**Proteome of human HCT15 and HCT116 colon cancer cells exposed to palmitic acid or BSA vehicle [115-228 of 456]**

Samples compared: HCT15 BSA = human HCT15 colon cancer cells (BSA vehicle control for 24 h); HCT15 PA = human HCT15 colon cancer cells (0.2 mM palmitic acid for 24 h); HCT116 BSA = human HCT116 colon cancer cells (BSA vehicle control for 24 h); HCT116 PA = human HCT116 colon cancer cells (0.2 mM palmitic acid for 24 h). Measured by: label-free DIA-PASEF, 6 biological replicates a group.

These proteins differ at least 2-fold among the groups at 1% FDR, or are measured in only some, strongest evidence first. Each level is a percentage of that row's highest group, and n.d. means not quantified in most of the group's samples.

| gene name | protein id | description | HCT15 BSA | HCT15 PA | HCT116 BSA | HCT116 PA |
| --- | --- | --- | --- | --- | --- | --- |
| EIF3J | O75822 | Eukaryotic translation initiation factor 3 subunit J | 92 | 100 | 39 | 42 |
| VAV2 | P52735 | Guanine nucleotide exchange factor VAV2 | 33 | 33 | 100 | 96 |
| PLCB3 | Q01970 | 1-phosphatidylinositol 4,5-bisphosphate phosphodiesterase beta-3 | 45 | 42 | 100 | 98 |
| RAP2B | P61225 | Ras-related protein Rap-2b | 33 | 31 | 95 | 100 |
| NAPA | P54920 | Alpha-soluble NSF attachment protein | 100 | 95 | 35 | 35 |
| MPG | P29372 | DNA-3-methyladenine glycosylase | 100 | 100 | 40 | 39 |
| ESYT1 | Q9BSJ8 | Extended synaptotagmin-1 | 96 | 100 | 42 | 44 |
| FASTKD2 | Q9NYY8 | FAST kinase domain-containing protein 2, mitochondrial | 37 | 34 | 98 | 100 |
| PRAF2 | O60831 | PRA1 family protein 2 | 34 | 37 | 100 | 88 |
| NPLOC4 | Q8TAT6 | Nuclear protein localization protein 4 homolog | 38 | 41 | 92 | 100 |
| ERGIC1 | Q969X5 | Endoplasmic reticulum-Golgi intermediate compartment protein 1 | 43 | 35 | 100 | 96 |
| MYO1B | O43795 | Unconventional myosin-Ib | 100 | 95 | 36 | 33 |
| ARHGAP5 | Q13017 | Rho GTPase-activating protein 5 | 98 | 100 | 35 | 39 |
| MALT1 | Q9UDY8 | Mucosa-associated lymphoid tissue lymphoma translocation protein 1 | 37 | 44 | 95 | 100 |
| SCARB2 | Q14108 | Lysosome membrane protein 2 | 94 | 100 | 39 | 44 |
| SPATS2L | Q9NUQ6 | SPATS2-like protein | 36 | 33 | 100 | 89 |
| AIP | O00170 | AH receptor-interacting protein | 41 | 40 | 100 | 100 |
| RPTOR | Q8N122 | Regulatory-associated protein of mTOR | 38 | 43 | 100 | 93 |
| SPATS2 | Q86XZ4 | Spermatogenesis-associated serine-rich protein 2 | 33 | 34 | 99 | 100 |
| CDCP1 | Q9H5V8 | CUB domain-containing protein 1 | 43 | 43 | 96 | 100 |
| MAP2K3 | P46734 | Dual specificity mitogen-activated protein kinase kinase 3 | 36 | 31 | 96 | 100 |
| CYB5A | P00167 | Cytochrome b5 | 100 | 94 | 41 | 41 |
| ESRP1 | Q6NXG1 | Epithelial splicing regulatory protein 1 | 41 | 32 | 100 | 90 |
| RTF1 | Q92541 | RNA polymerase-associated protein RTF1 homolog | 92 | 100 | 43 | 44 |
| CAPN2 | P17655 | Calpain-2 catalytic subunit | 43 | 47 | 93 | 100 |
| GPD2 | P43304 | Glycerol-3-phosphate dehydrogenase, mitochondrial | 48 | 46 | 100 | 100 |
| ITGA3 | P26006 | Integrin alpha-3 | 39 | 38 | 89 | 100 |
| DCAKD | Q8WVC6 | Dephospho-CoA kinase domain-containing protein | 94 | 100 | 37 | 40 |
| GALK2 | Q01415 | N-acetylgalactosamine kinase | 84 | 100 | 32 | 34 |
| BCAT2 | O15382 | Branched-chain-amino-acid aminotransferase, mitochondrial | 93 | 100 | 42 | 43 |
| ITGA5 | P08648 | Integrin alpha-5 | 38 | 45 | 97 | 100 |
| GDA | Q9Y2T3 | Guanine deaminase | 36 | 41 | 93 | 100 |
| ACAT2 | Q9BWD1 | Acetyl-CoA acetyltransferase, cytosolic | 100 | 100 | 37 | 41 |
| HACL1 | Q9UJ83 | 2-hydroxyacyl-CoA lyase 1 | 99 | 100 | 38 | 41 |
| DDX17 | Q92841 | Probable ATP-dependent RNA helicase DDX17 | 100 | 93 | 45 | 44 |
| IRF2BPL | Q9H1B7 | Probable E3 ubiquitin-protein ligase IRF2BPL | 34 | 31 | 100 | 88 |
| PNPT1 | Q8TCS8 | Polyribonucleotide nucleotidyltransferase 1, mitochondrial | 96 | 100 | 50 | 48 |
| LRWD1 | Q9UFC0 | Leucine-rich repeat and WD repeat-containing protein 1 | 30 | 32 | 100 | 92 |
| RHEB | Q15382 | GTP-binding protein Rheb | 44 | 43 | 97 | 100 |
| CRLF3 | Q8IUI8 | Cytokine receptor-like factor 3 | 40 | 43 | 100 | 100 |
| PTGES2 | Q9H7Z7 | Prostaglandin E synthase 2 | 41 | 41 | 100 | 96 |
| ACO2 | Q99798 | Aconitate hydratase, mitochondrial | 94 | 100 | 45 | 45 |
| STX3 | Q13277 | Syntaxin-3 | 100 | 89 | 33 | 36 |
| GPHN | Q9NQX3 | Gephyrin | 42 | 40 | 95 | 100 |
| MPZL1 | O95297 | Myelin protein zero-like protein 1 | 34 | 41 | 82 | 100 |
| ASS1 | P00966 | Argininosuccinate synthase | 91 | 100 | 43 | 42 |
| ARL3 | P36405 | ADP-ribosylation factor-like protein 3 | 46 | 42 | 99 | 100 |
| ANXA5 | P08758 | Annexin A5 | 42 | 47 | 95 | 100 |
| LGALS8 | O00214 | Galectin-8 | 100 | 81 | 36 | 33 |
| C11orf68 | Q9H3H3 | UPF0696 protein C11orf68 | 38 | 39 | 100 | 90 |
| LCMT2 | O60294 | tRNA wybutosine-synthesizing protein 4 | 95 | 100 | 29 | 30 |
| GLG1 | Q92896 | Golgi apparatus protein 1 | 48 | 45 | 100 | 94 |
| APP | P05067 | Amyloid-beta precursor protein | 92 | 100 | 39 | 44 |
| PDXK | O00764 | Pyridoxal kinase | 91 | 100 | 44 | 44 |
| AACS | Q86V21 | Acetoacetyl-CoA synthetase | 91 | 100 | 39 | 43 |
| GOPC | Q9HD26 | Golgi-associated PDZ and coiled-coil motif-containing protein | 40 | 52 | 90 | 100 |
| SLC38A2 | Q96QD8 | Sodium-coupled neutral amino acid symporter 2 | 32 | 36 | 80 | 100 |
| TBCD | Q9BTW9 | Tubulin-specific chaperone D | 43 | 46 | 98 | 100 |
| SACM1L | Q9NTJ5 | Phosphatidylinositol-3-phosphatase SAC1 | 100 | 98 | 47 | 50 |
| GFPT1 | Q06210 | Glutamine--fructose-6-phosphate aminotransferase [isomerizing] 1 | 84 | 100 | 47 | 50 |
| TRMT6 | Q9UJA5 | tRNA (adenine(58)-N(1))-methyltransferase non-catalytic subunit TRM6 | 97 | 100 | 43 | 43 |
| TXNRD1 | Q16881 | Thioredoxin reductase 1, cytoplasmic | 84 | 100 | 46 | 52 |
| NQO2 | P16083 | Ribosyldihydronicotinamide dehydrogenase [quinone] | 91 | 100 | 45 | 48 |
| MTCH1 | Q9NZJ7 | Mitochondrial carrier homolog 1 | 51 | 45 | 97 | 100 |
| DPCD | Q9BVM2 | Protein DPCD | 44 | 42 | 90 | 100 |
| SMC2 | O95347 | Structural maintenance of chromosomes protein 2 | 100 | 98 | 49 | 51 |
| ECHS1 | P30084 | Enoyl-CoA hydratase, mitochondrial | 99 | 100 | 44 | 44 |
| ORC5 | O43913 | Origin recognition complex subunit 5 | 41 | 38 | 100 | 91 |
| BAIAP2 | Q9UQB8 | BAR/IMD domain-containing adapter protein 2 | 49 | 48 | 91 | 100 |
| AP1S1 | P61966 | AP-1 complex subunit sigma-1A | 100 | 99 | 44 | 49 |
| CXADR | P78310 | Coxsackievirus and adenovirus receptor | 100 | 79 | 39 | 38 |
| AGL | P35573 | Glycogen debranching enzyme | 42 | 45 | 100 | 99 |
| ELF1 | P32519 | ETS-related transcription factor Elf-1 | 100 | 98 | 43 | 45 |
| PHAX | Q9H814 | Phosphorylated adapter RNA export protein | 100 | 99 | 40 | 39 |
| CEP43 | O95684 | Centrosomal protein 43 | 100 | 93 | 41 | 38 |
| CASP3 | P42574 | Caspase-3 | 100 | 99 | 43 | 45 |
| GALNT3 | Q14435 | Polypeptide N-acetylgalactosaminyltransferase 3 | 100 | 97 | 45 | 37 |
| PFAS | O15067 | Phosphoribosylformylglycinamidine synthase | 100 | 96 | 47 | 50 |
| PAK4 | O96013 | Serine/threonine-protein kinase PAK 4 | 44 | 42 | 100 | 93 |
| KTN1 | Q86UP2 | Kinectin | 99 | 100 | 45 | 46 |
| POR | P16435 | NADPH--cytochrome P450 reductase | 92 | 100 | 48 | 49 |
| USP14 | P54578 | Ubiquitin carboxyl-terminal hydrolase 14 | 94 | 100 | 47 | 48 |
| GRB2 | P62993 | Growth factor receptor-bound protein 2 | 40 | 44 | 84 | 100 |
| FASTKD5 | Q7L8L6 | FAST kinase domain-containing protein 5, mitochondrial | 100 | 97 | 39 | 41 |
| ACSL1 | P33121 | Long-chain-fatty-acid--CoA ligase 1 | 90 | 100 | 39 | 39 |
| SPINT1 | O43278 | Kunitz-type protease inhibitor 1 | 94 | 100 | 39 | 40 |
| HADH | Q16836 | Hydroxyacyl-coenzyme A dehydrogenase, mitochondrial | 96 | 100 | 47 | 47 |
| LYRM2 | Q9NU23 | LYR motif-containing protein 2 | 93 | 100 | 33 | 42 |
| PFKP | Q01813 | ATP-dependent 6-phosphofructokinase, platelet type | 49 | 52 | 94 | 100 |
| OSGEP | Q9NPF4 | tRNA N6-adenosine threonylcarbamoyltransferase | 88 | 100 | 43 | 45 |
| DNMBP | Q6XZF7 | Dynamin-binding protein | 38 | 39 | 100 | 96 |
| MTAP | Q13126 | S-methyl-5'-thioadenosine phosphorylase | 37 | 38 | 91 | 100 |
| LTA4H | P09960 | Leukotriene A-4 hydrolase | 47 | 49 | 100 | 96 |
| ZCCHC8 | Q6NZY4 | Zinc finger CCHC domain-containing protein 8 | 89 | 100 | 42 | 39 |
| ORC4 | O43929 | Origin recognition complex subunit 4 | 43 | 44 | 98 | 100 |
| SLC25A24 | Q6NUK1 | Mitochondrial adenyl nucleotide antiporter SLC25A24 | 100 | 99 | 46 | 42 |
| HK2 | P52789 | Hexokinase-2 | 97 | 100 | 42 | 45 |
| COTL1 | Q14019 | Coactosin-like protein | 40 | 39 | 81 | 100 |
| PUS1 | Q9Y606 | Pseudouridylate synthase 1 homolog | 88 | 100 | 43 | 44 |
| SLC35A4 | L0R6Q1 | SLC35A4 upstream open reading frame protein | 100 | 96 | 38 | 37 |
| RIC8A | Q9NPQ8 | Chaperone Ric-8A | 99 | 100 | 43 | 51 |
| ORC3 | Q9UBD5 | Origin recognition complex subunit 3 | 38 | 36 | 94 | 100 |
| UGP2 | Q16851 | UTP--glucose-1-phosphate uridylyltransferase | 95 | 100 | 37 | 37 |
| CTNNA1 | P35221 | Catenin alpha-1 | 25 | 24 | 100 | 96 |
| SLC25A13 | Q9UJS0 | Electrogenic aspartate/glutamate antiporter SLC25A13, mitochondrial | 100 | 91 | 46 | 43 |
| NOSIP | Q9Y314 | Nitric oxide synthase-interacting protein | 43 | 37 | 87 | 100 |
| BAX | Q07812 | Apoptosis regulator BAX | 90 | 100 | 47 | 47 |
| SPTAN1 | Q13813 | Spectrin alpha chain, non-erythrocytic 1 | 100 | 88 | 44 | 43 |
| MRM3 | Q9HC36 | rRNA methyltransferase 3, mitochondrial | 48 | 40 | 91 | 100 |
| CLASP2 | O75122 | CLIP-associating protein 2 | 98 | 100 | 45 | 46 |
| DHX40 | Q8IX18 | Probable ATP-dependent RNA helicase DHX40 | 37 | 39 | 100 | 97 |
| STAT3 | P40763 | Signal transducer and activator of transcription 3 | 100 | 96 | 47 | 45 |
| MVD | P53602 | Diphosphomevalonate decarboxylase | 41 | 42 | 100 | 98 |
| TRIOBP | Q9H2D6 | TRIO and F-actin-binding protein | 32 | 36 | 100 | 89 |